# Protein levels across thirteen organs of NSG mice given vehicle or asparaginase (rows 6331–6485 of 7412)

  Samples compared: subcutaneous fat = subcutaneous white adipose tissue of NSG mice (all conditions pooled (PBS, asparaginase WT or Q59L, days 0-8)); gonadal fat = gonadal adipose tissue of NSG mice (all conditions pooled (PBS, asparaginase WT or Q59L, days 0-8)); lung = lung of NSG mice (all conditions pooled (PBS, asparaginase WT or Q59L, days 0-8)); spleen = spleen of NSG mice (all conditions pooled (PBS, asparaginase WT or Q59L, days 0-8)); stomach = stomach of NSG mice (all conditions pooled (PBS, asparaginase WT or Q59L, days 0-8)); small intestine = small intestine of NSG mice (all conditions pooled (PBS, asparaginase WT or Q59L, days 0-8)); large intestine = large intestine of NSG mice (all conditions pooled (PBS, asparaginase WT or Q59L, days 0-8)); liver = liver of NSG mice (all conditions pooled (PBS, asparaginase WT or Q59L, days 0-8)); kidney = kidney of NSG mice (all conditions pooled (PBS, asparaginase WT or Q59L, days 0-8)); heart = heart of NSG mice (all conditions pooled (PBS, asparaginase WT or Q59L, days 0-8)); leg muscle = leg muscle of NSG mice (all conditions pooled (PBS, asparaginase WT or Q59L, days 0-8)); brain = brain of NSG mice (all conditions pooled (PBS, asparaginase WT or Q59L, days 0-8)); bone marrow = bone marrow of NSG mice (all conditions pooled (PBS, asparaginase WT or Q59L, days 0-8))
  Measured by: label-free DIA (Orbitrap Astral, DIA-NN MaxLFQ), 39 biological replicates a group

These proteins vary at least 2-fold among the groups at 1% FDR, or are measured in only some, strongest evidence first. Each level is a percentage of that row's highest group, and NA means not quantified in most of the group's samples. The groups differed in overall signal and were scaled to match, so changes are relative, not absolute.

Gene	Protein name	subcutaneous fat	gonadal fat	lung	spleen	stomach	small intestine	large intestine	liver	kidney	heart	leg muscle	brain	bone marrow
Pex11b	Peroxisomal membrane protein 11B	100	87	60	72	40	NA	35	55	68	73	NA	74	57
Dmxl1	DmX-like protein 1	60	50	71	100	71	62	57	49	83	NA	NA	98	83
Tdrd3	Tudor domain-containing protein 3	50	47	51	52	49	78	60	72	55	64	100	47	60
Gtf3c3	General transcription factor IIIC, polypeptide 3	61	50	89	75	65	100	72	49	56	NA	NA	69	81
Hdac11	Histone deacetylase 11	NA	NA	NA	NA	20	NA	NA	30	NA	NA	NA	100	NA
Ints9	Integrator complex subunit 9	NA	41	59	85	55	71	64	NA	48	NA	NA	42	100
Ldb1	LIM domain-binding protein 1	NA	NA	NA	100	45	NA	49	NA	NA	NA	NA	53	73
Tcea3	Transcription elongation factor A protein 3	NA	NA	NA	NA	40	67	53	63	52	NA	100	NA	NA
Mtmr7	Phosphatidylinositol-3-phosphate phosphatase MTMR7	NA	NA	NA	NA	NA	NA	NA	NA	33	NA	NA	100	NA
Utp20	Small subunit processome component 20 homolog	NA	NA	53	73	68	100	62	NA	NA	NA	NA	38	70
Arfgef1	Brefeldin A-inhibited guanine nucleotide-exchange protein 1	53	46	79	65	91	85	80	63	71	NA	NA	100	79
Lrrc19	Leucine-rich repeat-containing protein 19	NA	NA	NA	NA	NA	88	42	NA	100	NA	NA	NA	NA
Rae1	mRNA export factor	67	63	70	94	58	41	51	55	38	NA	NA	58	100
Rab38	Ras-related protein Rab-38	39	39	65	100	99	NA	NA	NA	NA	NA	NA	NA	91
Fkrp	Ribitol 5-phosphate transferase FKRP	NA	NA	NA	50	32	100	NA	NA	NA	NA	NA	34	NA
Kcnma1	Calcium-activated potassium channel subunit alpha-1	NA	NA	NA	NA	55	NA	41	NA	NA	NA	35	100	NA
Angptl3	Angiopoietin-related protein 3	35	29	25	NA	NA	NA	NA	100	NA	NA	NA	NA	NA
Nkrf	NF-kappa-B-repressing factor	NA	NA	NA	69	NA	100	42	NA	NA	NA	NA	64	72
Ptprb	Receptor-type tyrosine-protein phosphatase beta	45	36	100	42	NA	NA	NA	28	NA	49	NA	NA	NA
Fgl2	Fibroleukin	94	69	49	44	76	80	48	NA	NA	100	98	NA	47
Ddx20	Probable ATP-dependent RNA helicase DDX20	NA	54	59	91	53	74	42	NA	NA	NA	NA	46	100
Nup153	Nuclear pore complex protein Nup153	62	54	58	65	62	68	70	100	69	48	59	54	60
Gemin4	Gem (Nuclear organelle) associated protein 4	NA	NA	48	100	45	NA	42	NA	NA	NA	NA	38	96
Snx8	Sorting nexin-8	57	49	59	64	44	NA	NA	67	100	NA	NA	NA	68
Rad54l	DNA repair and recombination protein RAD54-like	NA	NA	36	NA	NA	NA	NA	100	70	NA	NA	NA	30
Rpap1	RNA polymerase II-associated protein 1	48	49	83	100	80	NA	54	NA	56	NA	NA	76	84
Ubac2	Ubiquitin-associated domain-containing protein 2	76	77	78	41	96	100	70	45	61	NA	NA	50	48
Tmem106b	Transmembrane protein 106B	50	60	95	46	100	NA	64	59	91	90	NA	89	49
Tnfaip2	Tumor necrosis factor alpha-induced protein 2	100	49	53	74	48	NA	NA	32	NA	NA	NA	NA	90
Dop1b	Protein DOP1B	49	48	85	62	100	40	61	79	NA	NA	NA	55	66
Kat7	Histone acetyltransferase KAT7	53	46	72	44	53	NA	72	100	74	NA	NA	35	66
Ube3b	Ubiquitin-protein ligase E3B	41	41	49	59	61	NA	42	NA	NA	NA	NA	100	48
Lrrc8d	Volume-regulated anion channel subunit LRRC8D	61	63	79	53	33	63	39	NA	100	NA	NA	66	57
Haus5	HAUS augmin-like complex subunit 5	NA	NA	44	93	NA	NA	NA	NA	NA	NA	NA	NA	100
Cyp4f14	Leukotriene-B4 omega-hydroxylase 3	NA	NA	NA	NA	NA	75	32	100	NA	NA	NA	NA	NA
Ess2	Splicing factor ESS-2 homolog	49	56	39	NA	58	100	76	69	70	NA	NA	57	NA
Mapkapk3	MAP kinase-activated protein kinase 3	NA	NA	44	44	39	NA	44	NA	NA	NA	100	NA	85
Prickle2	Prickle-like protein 2	NA	NA	35	NA	NA	NA	NA	NA	NA	NA	NA	100	NA
Clec1b	C-type lectin domain family 1 member B	NA	NA	49	100	NA	NA	NA	NA	NA	NA	NA	NA	76
Cox18	Cytochrome c oxidase assembly protein COX18, mitochondrial	57	38	NA	48	90	49	74	65	70	100	NA	84	37
Parp12	Protein mono-ADP-ribosyltransferase PARP12	64	63	76	92	83	100	68	64	47	69	NA	47	72
Gbp6	Guanylate-binding protein 6	100	80	87	55	42	76	52	55	NA	68	NA	NA	40
Rprd1a	Regulation of nuclear pre-mRNA domain-containing protein 1A	NA	NA	42	NA	44	32	40	NA	37	NA	NA	100	NA
Trafd1	TRAF-type zinc finger domain-containing protein 1	48	43	32	60	NA	67	45	59	NA	65	100	44	49
Jmjd8	JmjC domain-containing protein 8	62	65	NA	NA	54	NA	47	70	100	NA	NA	45	NA
Atp13a2	Polyamine-transporting ATPase 13A2	NA	NA	51	100	NA	NA	NA	NA	NA	NA	NA	37	64
Fem1aa	Protein fem-1 homolog A-A	NA	28	NA	NA	34	NA	NA	NA	NA	NA	100	NA	NA
Ogfod3	2-oxoglutarate and iron-dependent oxygenase domain-containing protein 3	100	71	NA	NA	59	64	46	55	77	NA	NA	NA	NA
Dicer1	Endoribonuclease Dicer	NA	NA	55	79	61	NA	50	NA	NA	NA	NA	35	100
Aldoart2	Fructose-bisphosphate aldolase	NA	NA	NA	27	NA	NA	NA	NA	NA	NA	NA	NA	100
Pou2f1	POU domain, class 2, transcription factor 1	51	46	48	74	66	NA	84	61	100	NA	NA	NA	70
Lig3	DNA ligase 3	54	52	58	54	64	77	59	100	60	NA	NA	36	60
Fbxo30	F-box only protein 30	NA	NA	49	90	60	NA	57	76	NA	53	NA	27	100
Hells	Lymphocyte-specific helicase	NA	NA	NA	76	31	61	40	NA	NA	NA	NA	NA	100
Mrps33	Small ribosomal subunit protein mS33	NA	65	NA	43	NA	NA	52	100	90	NA	NA	66	49
Map3k3	Mitogen-activated protein kinase kinase kinase 3	NA	56	100	89	63	NA	NA	NA	NA	NA	NA	36	79
Nfyc	Nuclear transcription factor Y subunit gamma	84	76	59	45	56	NA	66	83	100	71	NA	53	NA
Prap1	Proline-rich acidic protein 1	NA	NA	NA	NA	NA	100	NA	NA	34	NA	NA	NA	NA
S100a14	Protein S100-A14	NA	NA	NA	NA	100	NA	36	NA	NA	NA	NA	NA	NA
Ankib1	Ankyrin repeat and IBR domain-containing protein 1	48	43	50	47	50	85	48	79	100	NA	NA	66	72
CEFIP	Cardiac-enriched FHL2-interacting protein	NA	NA	NA	NA	NA	NA	NA	NA	NA	53	100	NA	NA
Tamalin	General receptor for phosphoinositides 1-associated scaffold protein	61	38	77	NA	NA	NA	NA	NA	NA	NA	NA	100	NA
Rbm6	RNA binding motif protein 6	53	58	66	44	59	100	79	71	81	47	NA	60	53
Gtf2b	Transcription initiation factor IIB	71	49	99	87	88	100	83	73	52	NA	NA	52	100
Slc7a1	High affinity cationic amino acid transporter 1	NA	NA	NA	100	76	NA	49	NA	NA	NA	NA	69	81
Slc26a1	Sulfate anion transporter 1	NA	NA	NA	22	NA	NA	NA	64	100	NA	NA	NA	NA
Anapc2	Anaphase-promoting complex subunit 2	54	47	80	89	63	73	56	46	45	NA	NA	74	100
Cep68	Centrosomal protein of 68 kDa	NA	NA	NA	NA	25	NA	NA	NA	42	100	NA	27	NA
Sipa1l2	Signal-induced proliferation-associated 1-like protein 2	NA	61	100	52	49	NA	34	NA	NA	68	NA	89	NA
Gsdmc2	Gasdermin-C2	NA	NA	NA	NA	36	NA	100	NA	NA	NA	NA	NA	NA
Mgat1	Alpha-1,3-mannosyl-glycoprotein 2-beta-N-acetylglucosaminyltransferase	59	53	74	77	44	50	64	57	76	NA	NA	NA	100
Ceacam2	Cell adhesion molecule CEACAM2	NA	NA	NA	NA	NA	NA	NA	44	100	NA	NA	NA	NA
Saa4	Serum amyloid A-4 protein	53	44	100	NA	NA	NA	NA	NA	50	NA	NA	NA	37
Pbrm1	Protein polybromo-1	49	44	58	70	46	61	41	39	43	NA	NA	40	100
Smg9	Nonsense-mediated mRNA decay factor SMG9	55	52	53	38	29	100	49	NA	62	NA	NA	54	36
Cdk16	Cyclin-dependent kinase 16	NA	37	NA	NA	NA	NA	NA	NA	NA	NA	NA	100	NA
Pank1	Pantothenate kinase 1	62	100	NA	32	52	NA	43	75	76	67	NA	53	48
Vps8	Vacuolar protein sorting-associated protein 8 homolog	64	58	88	78	70	NA	44	60	60	NA	NA	100	64
Fbxo6	F-box only protein 6	53	61	52	51	57	NA	41	100	NA	51	NA	37	60
Gorasp1	Golgi reassembly-stacking protein 1	58	54	63	71	60	NA	76	100	69	NA	NA	38	73
Alas2	5-aminolevulinate synthase, erythroid-specific, mitochondrial	NA	NA	NA	100	NA	NA	NA	34	NA	NA	NA	NA	73
Srcap	Snf2-related CREBBP activator protein	32	NA	42	51	45	100	36	85	60	NA	NA	35	47
Vegfa	Vascular endothelial growth factor A, long form	67	100	42	NA	NA	NA	NA	NA	NA	NA	NA	NA	NA
Kirrel1	Kin of IRRE-like protein 1	94	95	100	93	81	NA	71	NA	90	NA	NA	39	NA
Maged2	Melanoma-associated antigen D1	56	50	100	47	48	NA	51	NA	NA	NA	NA	93	53
Kntc1	Kinetochore-associated protein 1	NA	NA	NA	84	43	NA	39	NA	NA	NA	NA	NA	100
Map4k5	Mitogen-activated protein kinase kinase kinase kinase 5	49	39	63	78	54	NA	55	55	NA	NA	NA	47	100
Slfn9	Schlafen family member 9	NA	NA	NA	44	53	100	63	NA	NA	NA	NA	NA	99
Abca2	ATP-binding cassette sub-family A member 2	62	53	71	100	43	NA	38	NA	NA	NA	NA	100	77
Tlk1	Serine/threonine-protein kinase tousled-like 1	NA	NA	NA	93	39	61	55	NA	NA	NA	NA	46	100
Pik3cb	Phosphatidylinositol 4,5-bisphosphate 3-kinase catalytic subunit beta isoform	65	70	86	57	57	35	50	100	70	NA	NA	55	54
Muc2	Mucin-2	NA	NA	NA	NA	NA	40	100	NA	NA	NA	NA	NA	NA
Lyst	Lysosomal-trafficking regulator	NA	37	65	59	44	NA	42	NA	NA	NA	NA	83	100
Dipk2a	Divergent protein kinase domain 2A	NA	50	100	50	41	NA	40	79	NA	NA	NA	58	44
Spg21	Maspardin	81	88	71	77	54	NA	37	68	NA	NA	NA	70	100
Trim31	E3 ubiquitin-protein ligase TRIM31	NA	NA	NA	NA	NA	100	47	NA	NA	NA	NA	NA	NA
Cebpa	CCAAT/enhancer-binding protein alpha	31	51	NA	NA	NA	NA	NA	100	NA	NA	NA	NA	NA
Amy2a5	Pancreatic alpha-amylase 2a5	NA	24	NA	42	42	100	NA	NA	NA	NA	NA	NA	NA
Dmap1	DNA methyltransferase 1-associated protein 1	NA	57	100	80	48	46	46	54	NA	NA	NA	64	91
Cisd2	CDGSH iron-sulfur domain-containing protein 2	58	51	58	72	100	41	61	51	49	65	40	59	60
Tcp11l1	T-complex protein 11-like protein 1	NA	NA	80	63	36	NA	NA	NA	NA	NA	NA	100	NA
Cpne8	Copine-8	56	48	63	38	NA	NA	49	NA	NA	NA	NA	100	NA
Usp19	Ubiquitin carboxyl-terminal hydrolase 19	68	76	64	100	69	82	62	85	59	40	72	75	94
Tox4	TOX high mobility group box family member 4	40	51	47	66	49	NA	72	100	77	NA	NA	58	71
Spen	Msx2-interacting protein	54	51	55	63	45	100	61	66	46	NA	NA	44	75
Rnf40	E3 ubiquitin-protein ligase BRE1B	64	61	61	89	68	68	68	68	57	49	NA	60	100
Arhgap22	Rho GTPase-activating protein 22	100	54	88	34	81	NA	56	NA	45	NA	NA	NA	NA
Bcas2	Pre-mRNA-splicing factor SPF27	61	49	65	55	66	84	100	58	91	69	70	58	84
Dnah7c	Dynein axonemal heavy chain 7	70	89	100	NA	56	NA	66	39	52	63	NA	42	30
Dchs1	Protocadherin-16	100	33	30	30	37	40	29	NA	38	NA	NA	36	NA
Slirp	SRA stem-loop-interacting RNA-binding protein, mitochondrial	NA	35	NA	56	90	NA	65	60	84	100	77	39	47
Pnisr	Arginine/serine-rich protein PNISR	NA	35	40	71	38	100	55	39	60	NA	NA	42	60
Nrf1	Nuclear respiratory factor 1	NA	54	67	56	54	NA	72	100	NA	NA	NA	39	68
Baz2a	Bromodomain adjacent to zinc finger domain protein 2A	NA	NA	41	NA	57	100	58	NA	NA	NA	NA	NA	NA
Ttc28	Tetratricopeptide repeat protein 28	50	45	70	100	55	NA	54	NA	NA	NA	NA	33	77
Cmtm4	CKLF-like MARVEL transmembrane domain-containing protein 4	59	56	64	35	50	NA	57	NA	NA	NA	NA	100	NA
Icmt	Protein-S-isoprenylcysteine O-methyltransferase	NA	36	100	53	50	NA	43	NA	NA	NA	NA	77	41
Maco1	Macoilin	49	56	36	57	50	NA	56	100	78	NA	NA	46	58
Spg11	Spatacsin	NA	51	61	79	46	NA	41	NA	48	NA	NA	48	100
Inpp5j	Phosphatidylinositol 4,5-bisphosphate 5-phosphatase A	NA	NA	NA	NA	28	48	53	NA	54	58	NA	100	NA
Abcb6	ATP-binding cassette sub-family B member 6	62	76	67	96	63	NA	68	95	53	100	NA	48	85
Lrsam1	E3 ubiquitin-protein ligase LRSAM1	55	53	45	49	42	73	43	42	45	51	51	100	40
Senp3	Sentrin-specific protease 3	NA	NA	NA	100	NA	NA	NA	NA	NA	NA	NA	31	98
Elmod2	ELMO domain-containing protein 2	56	64	NA	50	100	NA	53	48	44	59	68	87	46
Cyp2j9	unspecific monooxygenase	43	NA	NA	NA	NA	NA	NA	NA	NA	NA	NA	100	NA
Ttc27	Tetratricopeptide repeat protein 27	NA	NA	48	90	65	NA	45	NA	NA	NA	NA	NA	100
Exoc6	Exocyst complex component 6	53	44	85	87	51	52	44	NA	58	NA	NA	63	100
Sbf2	Myotubularin-related protein 13	51	41	100	65	49	79	45	NA	51	NA	NA	62	52
Med19	Mediator of RNA polymerase II transcription subunit 19	NA	NA	NA	38	NA	100	43	NA	43	NA	NA	57	NA
Ctss	Cathepsin S	61	NA	57	100	NA	78	64	61	NA	NA	NA	44	72
Dido1	Death-inducer obliterator 1	78	63	75	85	63	97	68	100	92	40	NA	56	77
Mest	Mesoderm-specific transcript protein	47	100	33	NA	NA	NA	NA	NA	NA	NA	NA	54	NA
Pcsk2	Neuroendocrine convertase 2	NA	NA	NA	NA	37	NA	38	NA	NA	NA	NA	100	NA
Exosc1	Exosome complex component CSL4	NA	59	78	97	62	NA	80	49	NA	NA	NA	NA	100
Pmvk	Phosphomevalonate kinase	72	73	NA	60	33	NA	40	100	NA	NA	NA	34	62
Cwc27	Spliceosome-associated protein CWC27 homolog	46	57	51	48	40	75	65	100	72	NA	NA	51	63
Ascc1	Activating signal cointegrator 1 complex subunit 1	41	46	67	84	70	68	61	81	52	NA	NA	48	100
Nat9	Alpha/beta-tubulin-N-acetyltransferase 9	71	66	54	56	43	66	55	76	49	100	74	39	73
Gpatch2	G patch domain-containing protein 2	NA	NA	NA	NA	NA	100	44	42	NA	NA	NA	37	NA
Ylpm1	YLP motif-containing protein 1	56	59	51	73	50	77	78	93	78	72	49	100	81
Lmbrd2	G-protein coupled receptor-associated protein LMBRD2	NA	NA	47	79	100	NA	99	NA	87	NA	NA	75	44
Slc15a2	Solute carrier family 15 member 2	NA	NA	38	82	NA	NA	NA	NA	84	NA	NA	100	46
Wwc1	Protein KIBRA	NA	NA	91	NA	NA	72	47	63	78	NA	NA	100	NA
Sel1l	Protein sel-1 homolog 1	85	100	74	77	74	63	68	80	49	NA	NA	75	83
Magee1	Melanoma-associated antigen E1	NA	NA	39	NA	NA	NA	NA	NA	NA	NA	NA	100	NA
Bcl2l2	Bcl-2-like protein 2	58	59	60	NA	NA	NA	36	NA	NA	NA	NA	100	NA
Cpeb3	Cytoplasmic polyadenylation element-binding protein 3	NA	44	NA	NA	NA	NA	NA	NA	NA	63	NA	100	NA
Pdgfra	Platelet-derived growth factor receptor alpha	62	46	100	52	60	39	42	NA	NA	NA	NA	NA	NA
Pfdn4	Prefoldin subunit 4	55	40	46	NA	50	NA	56	75	100	71	NA	89	NA
Rprd2	Regulation of nuclear pre-mRNA domain-containing protein 2	47	45	55	64	54	100	78	66	64	51	NA	68	65
Wwox	WW domain-containing oxidoreductase	52	65	47	58	40	NA	45	NA	58	NA	NA	100	59
Ptpn14	Tyrosine-protein phosphatase non-receptor type 14	60	64	100	NA	43	NA	40	NA	NA	NA	NA	NA	NA
Clec4a	C-type lectin domain family 4 member A	NA	NA	33	84	NA	NA	NA	NA	NA	NA	NA	NA	100
Rgl3	Ral guanine nucleotide dissociation stimulator-like 3	47	52	72	69	56	NA	39	91	100	NA	NA	45	42
Ranbp9	Ran-binding protein 9	55	61	45	57	55	53	64	53	79	57	70	100	73